## Pseudomonas aeruginosa PA14 proteome across ten hours of batch culture growth (rows 1–334 of 1674)

Liquid cultures of the virulent Pseudomonas aeruginosa strain PA14 were sampled every hour from 1 to 10 hours of growth, spanning early exponential growth into stationary phase. The study asks whether tRNA-modifying enzymes such as GidA (MnmG) are expressed in a timed sequence with the genes whose codons depend on those modifications. GidA helps install the mnm5s2U modification at the wobble position of certain tRNAs. As a bacterial culture grows denser, quorum sensing switches on secreted virulence factors, including the redox-active phenazine pigments.

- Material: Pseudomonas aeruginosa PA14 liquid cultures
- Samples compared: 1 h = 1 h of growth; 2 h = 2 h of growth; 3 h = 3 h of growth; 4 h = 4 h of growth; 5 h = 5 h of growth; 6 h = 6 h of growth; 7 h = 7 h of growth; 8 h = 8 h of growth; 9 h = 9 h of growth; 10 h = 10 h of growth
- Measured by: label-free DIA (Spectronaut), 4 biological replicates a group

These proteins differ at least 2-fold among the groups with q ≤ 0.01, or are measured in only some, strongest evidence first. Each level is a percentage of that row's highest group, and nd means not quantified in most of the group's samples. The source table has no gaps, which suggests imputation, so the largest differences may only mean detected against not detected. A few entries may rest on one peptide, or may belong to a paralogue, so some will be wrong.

gene_or_accession	protein_id	protein_name	1 h	2 h	3 h	4 h	5 h	6 h	7 h	8 h	9 h	10 h
PA14_10540	PA14_10540		3	3	3	51	100	86	82	50	35	34
PA14_09410	PA14_09410		11	5	5	40	74	90	100	72	61	41
phzB2	Q02L47	Phenazine biosynthesis protein PhzB 2	22	6	3	7	59	79	92	86	80	100
PA14_09490	PA14_09490		9	6	6	71	96	100	94	78	58	42
PA14_37070	PA14_37070	Putative phosphoadenosine phosphosulfate sulfotransferase	39	100	100	52	2	2	2	1	2	1
PA14_66880	PA14_66880		30	11	5	3	11	18	33	52	70	100
PA14_16010	PA14_16010	Putative ong-chain acyl-CoA thioester hydrolase	100	44	25	5	4	4	4	3	3	3
PA14_48590	PA14_48590	Methyltransferase domain-containing protein	19	8	6	17	54	88	85	100	98	83
PA14_09420	PA14_09420		10	3	3	27	55	74	100	98	90	39
PA14_27370	PA14_27370		100	93	61	26	13	12	10	10	9	9
rpmA	Q02GB0	Large ribosomal subunit protein bL27	55	100	97	53	3	4	5	5	8	6
PA14_00570	PA14_00570	Curli production assembly/transport component CsgG	20	76	100	58	21	18	10	9	8	7
PA14_36310	PA14_36310		9	8	8	82	100	43	19	14	11	11
PA14_19590	PA14_19590		100	12	2	<1	<1	<1	<1	11	45	44
PA14_71890	PA14_71890		11	55	100	13	9	8	8	8	7	8
PA14_09500	PA14_09500		42	13	8	8	39	66	82	84	89	100
PA14_55500	PA14_55500		28	1	<1	10	100	51	62	33	19	28
PA14_06830	PA14_06830		24	8	6	81	75	98	100	94	83	97
PA14_39945	PA14_39945		5	5	5	67	100	86	29	11	5	5
PA14_04710	PA14_04710	Lipoprotein	30	68	100	27	15	8	8	7	7	9
PA14_39970	PA14_39970		6	6	6	5	76	100	93	70	50	26
PA14_51410	PA14_51410		11	7	27	69	88	100	90	85	76	41
PA14_51420	PA14_51420		15	10	39	89	79	87	100	93	90	55
PA14_36320	PA14_36320		7	7	8	100	60	17	7	7	6	6
PA14_09440	PA14_09440		10	9	9	46	100	98	83	31	13	11
PA14_68710	PA14_68710		46	100	94	35	20	16	14	14	13	15
PA14_54630	PA14_54630	Cyclohexane-1-carbonyl-CoA dehydrogenase	35	14	11	31	65	81	93	97	100	86
PA14_11140	PA14_11140	Putative nonribosomal peptide synthetase	100	32	15	9	13	20	30	41	53	53
PA14_53430	PA14_53430		100	77	31	5	2	3	9	3	2	2
PA14_20900	PA14_20900	Putative MFS transporter	10	4	4	29	100	60	61	36	28	34
PA14_51430	PA14_51430		9	10	48	100	60	65	37	29	17	11
PA14_00710	PA14_00710		93	18	9	10	26	53	89	74	77	100
PA14_56920	PA14_56920		68	100	99	35	11	8	8	9	8	8
PA14_09400	PA14_09400		16	8	7	42	100	96	90	80	77	35
speH	Q02FP9	S-adenosylmethionine decarboxylase proenzyme	100	99	64	52	25	16	11	9	9	10
PA14_17630	PA14_17630		72	90	100	36	63	26	11	11	10	10
PA14_28050	PA14_28050	Putative methyl-accepting chemotaxis protein	45	15	11	20	31	39	62	62	68	100
PA14_54640	PA14_54640	Probable enoyl-CoA hydratase/isomerase	54	18	12	42	65	84	78	89	100	91
PA14_17480	PA14_17480		10	7	10	80	100	81	85	78	70	48
PA14_50510	PA14_50510	DUF2288 domain-containing protein	17	100	67	38	10	8	10	9	9	7
PA14_10550	PA14_10550		16	11	11	69	79	89	100	90	95	74
PA14_16800	PA14_16800	Putative efflux transmembrane protein	12	9	16	66	100	83	69	60	48	52
PA14_38660	PA14_38660		25	11	6	24	44	48	75	90	100	49
PA14_38630	PA14_38630		53	21	14	38	60	75	84	92	93	100
PA14_09700	PA14_09700		20	14	32	95	95	100	87	90	78	61
PA14_47120	PA14_47120	Carboxypeptidase regulatory-like domain-containing protein	47	19	10	16	29	49	53	77	79	100
PA14_16660	PA14_16660		33	15	15	25	61	70	96	91	90	100
PA14_21020	PA14_21020	Putative non-ribosomal peptide synthetase	18	17	19	86	100	79	68	59	54	43
PA14_51360	PA14_51360		11	10	42	100	56	61	45	34	20	12
PA14_60530	Q02GA3	UPF0114 protein PA14_60530	40	100	63	29	9	7	11	8	9	6
PA14_18140	PA14_18140		43	19	16	14	40	58	79	87	94	100
PA14_51380	PA14_51380		26	13	27	63	86	100	99	96	90	69
PA14_09480	PA14_09480		13	11	11	40	100	96	79	66	53	29
PA14_64190	PA14_64190		79	100	78	44	25	17	15	14	12	10
metE	Q02L76	5-methyltetrahydropteroyltriglutamate--homocysteine methyltransferase	11	10	10	8	29	33	52	79	100	93
PA14_17930	PA14_17930		39	100	100	76	28	20	18	17	17	18
PA14_19470	PA14_19470		40	100	96	42	24	21	19	19	18	19
PA14_37745	PA14_37745	Probable carbamoyl transferase	30	13	10	16	44	70	93	100	96	66
PA14_03830	PA14_03830		15	67	100	62	17	16	17	15	15	13
PA14_18120	PA14_18120		54	23	19	16	44	66	81	93	96	100
PA14_16630	PA14_16630	Putative outer membrane protein, OmpA	49	24	15	23	43	65	85	97	100	100
PA14_21000	PA14_21000	Phthiocerol/phthiodiolone dimycocerosyl transferase	20	17	17	65	100	87	69	50	48	40
PA14_45940	PA14_45940		64	100	93	26	18	16	15	15	12	14
PA14_51460	PA14_51460		2	2	2	2	26	46	2	27	47	100
rplT	Q02NN8	Large ribosomal subunit protein bL20	65	100	94	57	18	19	12	16	19	18
PA14_48560	PA14_48560	Phytanoyl-CoA dioxygenase family protein	17	4	4	7	100	56	61	37	21	41
rpsT	Q02GB4	Small ribosomal subunit protein bS20	56	100	87	43	8	9	8	11	10	10
PA14_33000	PA14_33000		15	9	17	37	32	53	75	89	100	58
fabH	Q02QG7	Beta-ketoacyl-[acyl-carrier-protein] synthase III	20	12	11	100	83	87	59	68	69	64
PA14_46970	PA14_46970		40	19	17	37	76	100	92	89	92	83
PA14_21760	PA14_21760		92	100	80	26	20	22	9	13	13	6
PA14_60700	PA14_60700		26	16	10	26	100	79	81	78	69	49
PA14_09530	PA14_09530		66	28	17	15	35	55	65	89	100	87
PA14_35530	PA14_35530		35	14	11	44	67	74	100	93	93	69
PA14_42320	PA14_42320		24	100	54	27	17	15	15	14	13	16
PA14_38430	PA14_38430		19	12	14	61	75	100	66	75	73	46
rplO	Q02T61	Large ribosomal subunit protein uL15	89	100	87	50	24	23	26	22	19	20
PA14_42360	PA14_42360		24	100	61	34	21	16	16	15	14	16
PA14_19370	PA14_19370		35	16	12	13	31	47	78	93	100	95
PA14_54620	PA14_54620	methylmalonate-semialdehyde dehydrogenase (CoA acylating)	57	19	17	21	54	67	97	95	91	100
PA14_07680	PA14_07680		61	27	16	25	43	60	70	89	99	100
PA14_61150	PA14_61150	Putative oxidoreductase	32	100	85	34	26	24	22	20	19	21
PA14_16260	PA14_16260	Putative oxidoreductase, FAD/FMN-binding	23	13	5	14	35	57	77	85	100	39
PA14_09210	PA14_09210		14	16	19	7	10	18	45	100	87	61
PA14_06720	PA14_06720		23	13	12	94	100	92	87	65	65	54
hutU	Q02ER6	Urocanate hydratase	51	18	12	10	12	20	40	61	78	100
PA14_51390	PA14_51390		18	13	34	85	69	100	91	87	78	41
PA14_34840	PA14_34840	Putative non-ribosomal peptide synthetase	54	22	17	38	60	78	95	100	96	88
PA14_63120	PA14_63120		57	100	65	42	12	12	12	12	10	8
PA14_06000	PA14_06000		58	25	13	45	63	83	86	93	100	76
dctA2	Q02J03	C4-dicarboxylate transport protein 2	89	100	65	19	16	14	18	14	14	15
PA14_19110	PA14_19110		18	13	13	20	32	67	57	75	90	100
PA14_09520	PA14_09520		33	19	17	17	48	77	97	100	92	79
PA14_38460	PA14_38460		41	21	19	59	88	96	100	93	92	88
PA14_62330	PA14_62330		64	15	9	8	8	9	11	36	72	100
PA14_06660	PA14_06660		12	11	10	100	27	13	11	10	9	10
PA14_07650	PA14_07650		38	19	12	17	54	74	96	100	100	88
rpsR	Q02F84	Small ribosomal subunit protein bS18	83	100	87	60	11	13	11	17	18	11
PA14_42310	PA14_42310		27	100	58	24	17	15	15	15	14	15
rlpA	A0A0H2ZFV1	Endolytic peptidoglycan transglycosylase RlpA	36	88	100	59	25	25	22	21	19	24
PA14_13750	PA14_13750		10	8	11	64	100	11	11	8	7	12
PA14_31530	PA14_31530	Putative acyl-CoA thiolase	51	20	14	51	70	86	100	92	91	64
PA14_46280	PA14_46280	Uncharacterized protein	2	4	2	2	13	16	9	22	22	100
PA14_68940	PA14_68940	Uncharacterized protein	10	8	8	43	100	71	66	42	22	31
PA14_29660	PA14_29660	Putative membraine protein	6	5	5	100	5	7	6	13	13	4
PA14_22190	PA14_22190	Uncharacterized protein	48	100	81	57	15	14	13	12	12	13
PA14_10560	PA14_10560	DUF934 domain-containing protein	17	12	8	82	51	82	65	89	100	59
PA14_42460	PA14_42460		16	100	77	61	20	17	14	15	14	14
PA14_56990	PA14_56990	Chromosome partitioning protein ParB	10	7	8	9	13	100	11	13	56	46
PA14_00560	PA14_00560		30	100	42	22	19	17	15	15	14	16
PA14_68400	PA14_68400		66	26	20	30	53	65	75	90	92	100
PA14_09470	PA14_09470		34	17	7	40	35	53	100	77	48	26
PA14_04010	PA14_04010	Transcriptional regulator	57	26	15	13	49	100	50	68	96	88
rplI	Q02F86	Large ribosomal subunit protein bL9	100	95	77	49	25	23	21	21	19	20
PA14_38480	PA14_38480		35	19	19	58	73	83	100	91	86	68
PA14_21830	PA14_21830	DUF1232 domain-containing protein	95	27	17	12	27	31	74	59	64	100
PA14_10490	PA14_10490	Cbb3-type cytochrome c oxidase subunit 3	8	8	8	82	100	8	8	16	8	11
PA14_46150	PA14_46150	Putative hydrolase	42	11	11	10	35	62	64	63	62	100
PA14_31540	PA14_31540		43	22	17	60	79	86	100	99	94	74
PA14_06810	PA14_06810		20	10	10	100	97	100	74	82	88	62
PA14_62690	PA14_62690	Osmotically-inducible protein Y	100	28	8	10	17	86	23	19	30	35
PA14_64520	PA14_64520	ferroxidase	11	11	11	29	51	79	100	79	61	39
PA14_72540	PA14_72540	Vitamin B12-dependent ribonucleotide reductase	34	21	24	63	84	90	89	100	97	95
PA14_48200	PA14_48200	Enoyl-CoA hydratase EchA19	28	16	18	22	92	100	96	89	73	78
PA14_29180	PA14_29180	Putative transcriptional regulator, AraC family	29	8	8	11	73	75	80	68	65	100
PA14_35500	PA14_35500		53	17	12	42	56	71	89	98	100	97
PA14_02220	PA14_02220	Putative chemotaxis transducer	55	25	21	30	62	80	90	100	94	96
PA14_52770	PA14_52770		49	91	100	59	13	15	10	22	31	24
PA14_27650	PA14_27650	Mu-like prophage I protein	8	7	7	8	30	100	5	7	7	8
PA14_37710	PA14_37710		58	31	22	25	43	57	78	87	98	100
PA14_26780	PA14_26780	DUF2897 family protein	68	24	16	22	41	57	64	75	83	100
PA14_12550	PA14_12550	Globin domain-containing protein	24	100	75	24	17	16	16	14	16	16
lldD	Q02FQ1	L-lactate dehydrogenase	46	73	100	42	29	28	26	25	23	23
PA14_33010	PA14_33010		25	18	15	18	26	49	67	96	100	88
PA14_34870	PA14_34870		80	36	16	13	21	32	57	72	100	55
rpsD	Q02T56	Small ribosomal subunit protein uS4	71	99	100	58	37	33	25	29	29	27
PA14_38440	PA14_38440		32	19	18	63	84	91	89	100	99	74
PA14_19490	PA14_19490		48	15	5	5	5	4	4	51	85	100
PA14_37770	PA14_37770	Putative hydrolase	20	18	18	15	50	83	84	100	95	60
PA14_44311	PA14_44311	Thioester reductase (TE) domain-containing protein	100	66	38	16	14	13	13	13	12	13
PA14_29230	PA14_29230	Putative hydrolase	55	25	18	19	28	48	52	84	100	93
PA14_63100	PA14_63100	D-lactate dehydrogenase (cytochrome)	42	67	100	40	31	27	24	23	22	23
rplU	Q02GA9	Large ribosomal subunit protein bL21	95	100	86	57	25	25	20	24	24	22
PA14_49990	PA14_49990	Transcriptional regulator SutA RNAP-binding domain-containing protein	100	54	34	13	19	17	15	18	17	23
PA14_53020	PA14_53020		42	100	88	34	28	24	23	19	19	23
PA14_35490	PA14_35490		47	21	15	34	54	67	84	95	100	83
rplE	Q02T68	Large ribosomal subunit protein uL5	100	100	97	60	39	35	30	29	27	27
PA14_36630	PA14_36630		26	16	13	12	16	36	65	92	100	55
PA14_28490	PA14_28490	Putative membrane protein	100	15	6	10	6	10	37	16	13	17
rpsU	Q02TI4	Small ribosomal subunit protein bS21	69	98	100	53	23	22	19	21	21	19
PA14_70180	PA14_70180		70	100	90	49	6	8	10	12	13	10
PA14_44290	PA14_44290		46	26	21	38	58	79	100	92	91	72
PA14_33040	PA14_33040		37	19	21	34	41	52	96	89	100	87
tyrS	Q02SV2	Tyrosine--tRNA ligase	33	93	100	51	26	25	26	22	20	21
rpsN	Q02T67	Small ribosomal subunit protein uS14	60	100	99	54	25	23	17	23	23	23
PA14_02260	PA14_02260		40	17	15	22	48	69	100	85	85	76
rplS	Q02RL5	Large ribosomal subunit protein bL19	100	93	92	54	34	26	24	22	21	23
truB	Q02FT0	tRNA pseudouridine synthase B	69	100	94	52	26	25	23	22	20	15
PA14_29020	PA14_29020		38	23	18	16	30	57	74	79	100	71
nqrB	Q02PG2	Na(+)-translocating NADH-quinone reductase subunit B	60	89	100	60	15	12	14	16	17	17
PA14_04650	PA14_04650		52	19	14	16	43	71	92	89	93	100
PA14_31510	PA14_31510	Putative short-chain dehydrogenase	46	26	20	64	66	77	76	90	99	100
PA14_49870	PA14_49870		49	23	19	28	42	48	52	53	61	100
PA14_69470	PA14_69470		65	26	23	36	72	88	99	91	94	100
PA14_19870	PA14_19870		68	28	20	16	26	37	47	64	88	100
PA14_22990	PA14_22990		36	10	18	64	47	56	59	84	89	100
PA14_54660	PA14_54660	3-hydroxyisobutyryl-CoA hydrolase	42	22	13	37	49	64	82	81	100	57
rplP	Q02T73	Large ribosomal subunit protein uL16	90	100	96	65	38	35	31	29	27	17
PA14_55770	PA14_55770		44	100	98	52	28	27	21	24	23	22
PA14_62880	PA14_62880		82	100	88	50	31	29	20	23	19	26
PA14_01620	PA14_01620		27	26	17	27	49	100	79	73	57	42
PA14_55580	PA14_55580		54	16	12	12	13	13	16	38	96	100
PA14_01490	PA14_01490	Putative hemolysin	76	45	17	14	33	48	65	86	95	100
hmgA	Q02LF6	Homogentisate 1,2-dioxygenase	55	23	16	36	66	70	100	94	89	81
PA14_14100	PA14_14100		43	27	23	21	38	73	50	80	100	85
queC	Q02ID8	7-cyano-7-deazaguanine synthase	100	67	48	22	19	19	21	22	22	24
PA14_16360	PA14_16360	Putative oxidase	39	100	78	25	41	38	30	30	31	28
trhO	Q02I17	tRNA uridine(34) hydroxylase	93	100	77	31	33	25	27	23	21	21
PA14_00640	PA14_00640		31	20	20	19	29	45	81	89	100	96
PA14_04250	PA14_04250		14	3	3	4	100	47	83	23	5	20
rplW	Q02T78	Large ribosomal subunit protein uL23	84	100	92	55	14	16	13	16	18	18
PA14_06740	PA14_06740		5	8	3	43	17	100	3	4	27	11
PA14_61130	PA14_61130	Putative cytochrome c	47	100	91	35	35	29	28	26	24	24
PA14_03090	PA14_03090	Putative CBS domain	77	31	18	28	35	50	77	88	99	100
rplF	Q02T65	Large ribosomal subunit protein uL6	100	95	90	51	26	27	23	25	23	24
PA14_51070	PA14_51070		19	4	3	11	100	58	75	39	25	44
PA14_21510	PA14_21510	3-isopropylmalate dehydratase	94	30	12	29	22	51	68	91	89	100
PA14_20960	PA14_20960	Putativ isomerase	24	16	14	100	71	74	73	73	63	47
rpsG	Q02T84	Small ribosomal subunit protein uS7	75	100	94	59	34	32	26	28	29	31
PA14_24980	PA14_24980	MOSC domain-containing protein	51	30	22	47	47	68	72	86	96	100
PA14_09320	PA14_09320		51	25	19	11	11	15	19	49	82	100
potA	Q02R79	Spermidine/putrescine import ATP-binding protein PotA	39	98	100	44	32	26	25	22	21	22
PA14_30100	PA14_30100	JmjC domain-containing protein	58	100	89	70	42	35	39	32	27	29
PA14_11910	PA14_11910	MaoC-like domain-containing protein	56	27	19	32	55	68	90	93	99	100
PA14_34490	PA14_34490	Putative acyl-CoA dehydrogenase	75	29	16	15	22	29	32	56	98	100
PA14_20980	PA14_20980	Putative short chain dehydrogenas	21	20	20	100	44	38	34	34	28	26
PA14_02270	PA14_02270	Putative chemotaxis transducer	69	25	17	22	38	73	75	95	91	100
PA14_18010	PA14_18010		45	99	100	65	32	31	29	27	26	26
rpsK	Q02T57	Small ribosomal subunit protein uS11	57	100	86	53	26	27	22	24	23	22
rplD	Q02T79	Large ribosomal subunit protein uL4	82	100	79	49	24	24	23	22	21	22
PA14_34460	PA14_34460	Putative alkylhydroperoxidase	100	36	17	16	30	35	47	55	83	81
PA14_47210	PA14_47210		30	100	70	26	22	18	17	20	17	18
PA14_09450	PA14_09450		10	9	9	100	26	57	57	73	72	17
PA14_59840	PA14_59840	Uncharacterized protein	43	23	16	23	31	37	40	51	65	100
PA14_26280	PA14_26280	Putative chemotaxis transducer	55	28	25	25	42	56	72	79	81	100
PA14_27730	PA14_27730		47	29	20	29	43	62	71	93	100	78
PA14_01600	PA14_01600		41	33	23	36	72	100	90	76	70	50
PA14_32985	PA14_32985		18	13	11	33	34	66	52	96	100	68
PA14_06670	PA14_06670		16	16	16	100	65	35	27	18	17	19
PA14_46910	PA14_46910		16	15	12	10	15	100	10	13	52	38
PA14_17110	PA14_17110		32	100	100	62	25	24	23	25	23	21
tsf	Q02RC7	Elongation factor Ts	84	100	88	51	32	30	30	28	26	27
PA14_02230	PA14_02230		74	13	14	15	52	71	72	74	74	100
rplQ	Q02T54	Large ribosomal subunit protein bL17	41	96	100	53	28	28	27	26	27	25
PA14_14680	PA14_14680		53	100	97	54	29	28	24	26	24	24
rpsM	Q02T58	Small ribosomal subunit protein uS13	100	95	80	56	31	33	27	29	29	31
PA14_34820	PA14_34820	Putative regulatory protein	33	20	20	38	76	68	100	84	81	71
PA14_48115	PA14_48115		21	18	18	35	63	67	68	92	100	100
PA14_19650	PA14_19650	Putative membrane protein	4	3	3	5	100	58	47	32	26	4
PA14_71630	PA14_71630		76	29	20	64	82	100	99	97	99	96
PA14_68900	PA14_68900		27	24	19	8	17	64	12	29	100	92
PA14_20770	Q02QI1	STAS-domain containing protein PA14_20770	64	32	10	12	34	59	70	78	100	84
PA14_07660	Q02TH6	UPF0229 protein PA14_07660	57	25	24	25	49	73	89	87	100	94
PA14_38550	PA14_38550		39	18	13	32	47	63	74	83	100	79
rpsO	Q02FT1	Small ribosomal subunit protein uS15	65	100	95	58	21	25	15	21	25	21
PA14_39130	PA14_39130		52	100	85	46	31	27	23	24	22	24
PA14_54000	PA14_54000		58	28	16	16	24	39	46	72	98	100
csy3	Q02MM1	CRISPR-associated protein Csy3	57	26	26	75	86	100	94	96	95	91
PA14_52640	PA14_52640	Topoisomerase II	17	89	100	94	13	11	14	22	21	14
PA14_55810	PA14_55810	Putative two-component response regulator	25	22	25	28	84	78	100	82	68	47
PA14_46890	PA14_46890	Putative short-chain dehydrogenase	94	39	21	30	38	57	75	86	100	84
trmD	Q02RL6	tRNA (guanine-N(1)-)-methyltransferase	47	100	99	66	32	26	23	29	30	27
PA14_23720	PA14_23720	Putative translation initiation inhibitor	63	37	19	23	40	62	58	78	100	87
pchD	A0A0H2ZF83	Pyochelin synthase PchD	33	24	22	16	16	24	57	96	100	62
PA14_58515	PA14_58515	Putative allophanate hydrolase subunit 2	14	24	40	41	100	72	66	59	68	89
PA14_64100	PA14_64100		100	95	95	49	27	24	30	24	21	24
PA14_70040	PA14_70040		17	31	62	100	87	86	65	61	60	53
fabV	Q02PB3	Enoyl-[acyl-carrier-protein] reductase [NADH]	84	100	77	43	38	39	35	35	35	34
PA14_68560	PA14_68560		41	96	96	100	52	35	24	21	19	21
PA14_23410	PA14_23410		30	59	72	100	23	23	24	19	22	20
PA14_35460	PA14_35460	Putative sodium/alanine symporter	68	69	100	42	36	28	26	24	23	26
PA14_11960	PA14_11960	Phosphatidic acid phosphatase type 2/haloperoxidase domain-containing protein	42	100	90	45	24	19	17	24	25	25
PA14_31290	PA14_31290		11	4	4	4	6	3	21	14	11	100
PA14_19410	PA14_19410	Polyphosphate kinase-2-related domain-containing protein	47	27	28	55	82	91	100	100	100	94
rpmF	Q02PD3	Large ribosomal subunit protein bL32	66	100	79	42	15	14	15	14	15	13
PA14_57650	PA14_57650		52	100	82	42	32	30	26	27	27	19
PA14_19120	PA14_19120		20	20	27	50	54	74	96	100	95	70
PA14_06040	PA14_06040	Retropepsin-like aspartic endopeptidase domain-containing protein	27	27	21	12	20	88	15	34	100	78
PA14_00590	PA14_00590	Putative lipoprotein	16	54	100	26	11	4	4	8	7	4
PA14_63250	PA14_63250		51	29	24	30	49	65	72	83	84	100
rimP	Q02FS6	Ribosome maturation factor RimP	66	100	81	46	19	20	29	23	26	10
rdgC	Q02Q95	Recombination-associated protein RdgC	61	100	94	65	34	32	35	30	28	24
PA14_52490	PA14_52490	Phage neck terminator protein gp12-like domain-containing protein	28	94	100	58	21	19	16	16	15	13
PA14_45430	PA14_45430	Putative short-chain dehydrogenase	48	31	25	30	53	52	58	82	100	88
rpsC	Q02T74	Small ribosomal subunit protein uS3	77	100	91	63	42	37	37	35	32	25
rplB	Q02T77	Large ribosomal subunit protein uL2	97	100	96	64	53	43	39	34	31	34
dppF	A0A0H2ZH52	Di/tripeptide transport ATP-binding protein DppF	31	25	53	96	100	94	95	93	90	86
PA14_25270	PA14_25270		28	88	100	51	19	16	18	22	17	17
PA14_24675	PA14_24675	S-adenosylmethionine-dependent methyltransferase domain-containing protein	64	100	89	52	37	31	35	37	37	38
rpsE	Q02T63	Small ribosomal subunit protein uS5	90	100	96	55	31	30	28	29	27	29
PA14_38640	PA14_38640		56	28	21	40	52	63	75	91	100	74
rpsB	Q02RC8	Small ribosomal subunit protein uS2	91	100	96	62	38	34	34	33	30	33
PA14_34500	PA14_34500	Putative ATP-binding component of ABC transporter	48	17	12	14	29	31	24	47	68	100
PA14_64450	PA14_64450		54	100	89	41	33	27	24	21	20	22
PA14_44470	PA14_44470		10	11	28	100	58	63	59	59	57	35
rplA	Q02T90	Large ribosomal subunit protein uL1	100	93	89	53	39	34	30	30	27	32
PA14_17120	PA14_17120		100	78	73	35	9	25	20	23	22	12
PA14_13560	PA14_13560	Putative fusaric acid resistance protein	37	100	81	34	26	23	24	22	21	24
rpmB	Q02E46	Large ribosomal subunit protein bL28	100	78	67	53	44	35	30	28	26	26
rpsF	Q02F83	Small ribosomal subunit protein bS6	78	100	95	52	30	29	25	28	26	24
PA14_36580	PA14_36580		24	16	16	16	20	28	57	81	100	57
rplK	Q02T91	Large ribosomal subunit protein uL11	87	100	85	51	33	33	26	26	25	29
rbfA	Q02FS9	Ribosome-binding factor A	72	100	96	55	45	41	32	32	32	20
PA14_23980	PA14_23980		31	14	19	35	70	58	100	65	59	71
PA14_06750	PA14_06750		35	19	17	100	87	85	77	81	77	58
PA14_23010	PA14_23010		38	22	36	82	93	100	99	98	91	61
PA14_59790	PA14_59790		80	100	74	32	19	18	16	19	16	14
PA14_29690	PA14_29690	Patatin-like phospholipase family protein	40	76	100	53	29	25	23	26	28	29
PA14_61980	PA14_61980	Chromosome partitioning protein	62	100	92	66	36	30	34	28	29	20
PA14_50520	PA14_50520		41	27	30	19	38	100	27	39	90	92
PA14_72710	PA14_72710	Putative amino acid transporter	10	41	89	100	9	7	8	30	25	9
PA14_53790	PA14_53790	Probable haloacid dehalogenase	30	18	15	15	22	52	50	64	76	100
PA14_42860	Q02KG3	Bacteriohemerythrin	29	21	23	81	97	100	73	84	89	67
bioB	Q02TR6	Biotin synthase	56	100	86	51	36	30	25	27	24	24
PA14_19860	PA14_19860	Protein SirB1 N-terminal domain-containing protein	49	23	23	29	50	62	68	75	74	100
cas6f	Q02MM2	CRISPR-associated endonuclease Cas6/Csy4	42	22	22	71	100	92	100	93	91	63
PA14_34250	PA14_34250	Putative glycerophosphoryl diester phosphodiesterase	35	100	75	24	31	35	26	26	28	25
PA14_53480	PA14_53480		52	33	37	87	97	100	100	93	90	86
PA14_48400	PA14_48400	Uncharacterized protein	94	100	92	41	45	34	33	27	22	25
PA14_23290	PA14_23290		55	94	100	82	49	45	46	40	29	25
PA14_44050	PA14_44050		63	100	92	61	15	20	19	26	43	32
PA14_46770	PA14_46770	YCII-related domain-containing protein	27	16	15	13	33	47	44	50	48	100
PA14_41980	PA14_41980	Lipoprotein	55	26	18	26	36	55	64	92	100	94
PA14_52790	PA14_52790		23	55	41	17	22	100	12	18	66	35
PA14_09610	PA14_09610	Metallo-beta-lactamase domain-containing protein	11	34	100	65	32	33	20	21	17	11
PA14_22830	PA14_22830		57	39	31	44	61	80	82	88	100	97
eco	Q02NQ8	Ecotin	30	27	23	15	26	86	16	28	100	78
PA14_09370	PA14_09370	Putative membrane protein	81	25	21	16	17	18	29	46	76	100
PA14_15350	PA14_15350	Putative integrase	57	100	99	70	39	35	33	35	33	34
PA14_39300	PA14_39300		30	19	26	40	63	61	100	83	87	72
PA14_42270	PA14_42270		26	100	95	48	29	29	24	27	25	24
rplN	Q02T70	Large ribosomal subunit protein uL14	100	95	88	54	42	40	36	34	30	32
rpsH	Q02T66	Small ribosomal subunit protein uS8	100	98	89	56	32	34	29	31	30	34
PA14_13770	PA14_13770		8	5	7	100	10	18	7	26	7	7
PA14_45950	PA14_45950		9	47	54	69	23	40	62	87	100	91
PA14_17260	PA14_17260		55	92	100	64	53	46	42	40	38	35
PA14_67560	PA14_67560		64	100	90	58	40	35	36	32	30	24
PA14_05820	PA14_05820	Putative acyl-CoA transferase	46	31	27	56	67	67	81	92	100	85
PA14_05060	PA14_05060	DUF4426 domain-containing protein	98	75	26	20	26	100	16	17	29	26
pchF	A0A0H2ZGJ4	Pyochelin synthetase PchF	43	27	26	16	16	20	32	74	100	77
PA14_38220	PA14_38220	Putative siderophore-interacting protein	28	15	15	14	15	15	16	30	75	100
rimO	Q02I76	Ribosomal protein uS12 methylthiotransferase RimO	72	100	83	45	34	32	33	31	27	26
PA14_13000	PA14_13000	Probable transcriptional regulator	63	21	17	14	17	17	17	33	69	100
PA14_17570	PA14_17570	Putative metallo-beta-lactamase superfamily protein	62	33	31	53	75	80	95	100	100	100
PA14_22980	PA14_22980		44	26	27	22	41	88	33	54	100	79
PA14_02730	PA14_02730	Putative dihydrodipicolinate synthetase	23	100	83	25	25	21	21	22	22	28
PA14_38490	PA14_38490		51	29	24	53	84	100	97	98	91	66
PA14_67240	PA14_67240		55	30	23	28	53	67	93	84	97	100
PA14_09540	PA14_09540		85	33	28	21	40	58	83	92	100	100
PA14_61460	PA14_61460		61	100	89	51	37	38	31	32	32	32
PA14_71650	PA14_71650		74	100	89	45	35	29	33	34	36	43
PA14_09290	PA14_09290		43	31	28	15	13	16	25	74	100	56
arnA	Q02R25	Bifunctional polymyxin resistance protein ArnA	44	100	89	66	42	36	31	27	25	23
PA14_45110	PA14_45110		24	29	27	20	30	100	20	24	63	44
PA14_56090	PA14_56090	Transmembrane protein	17	20	56	83	100	83	41	69	63	69
PA14_58410	PA14_58410	Putative outer membrane porin	25	21	41	70	82	68	100	75	78	73
PA14_20820	PA14_20820	diguanylate cyclase	40	100	92	61	23	23	23	25	24	15
PA14_05510	Q02TY9	UPF0312 protein PA14_05510	32	31	25	15	27	100	17	27	88	64
PA14_43130	PA14_43130	Putative aminotransferase	22	48	64	100	32	30	23	23	21	13
pqsH	Q02N79	2-heptyl-3-hydroxy-4(1H)-quinolone synthase	21	21	30	54	48	62	77	89	100	64
PA14_36710	PA14_36710		37	26	24	22	30	39	45	62	100	73
PA14_34330	PA14_34330	Putative transmembrane protein	37	25	19	28	30	47	48	83	100	57
PA14_14610	PA14_14610		84	100	94	72	22	32	26	31	30	35
PA14_29640	PA14_29640		24	26	23	100	33	26	25	24	25	28

The ribosomal proteins bL27 (rpmA) and uS11 (rpsK) and the rRNA methyltransferase RlmE are highest at 2 hours and fall steeply by 5 hours, as expected when growth slows. In contrast, the phenazine biosynthesis protein PhzB2 rises from low early levels to a maximum at 10 hours, consistent with quorum-sensing-driven stationary-phase programs. Many of the most variable proteins carry only PA14 locus tags, and a phage tape measure protein peaking at 5 hours hints at prophage activity mid-culture.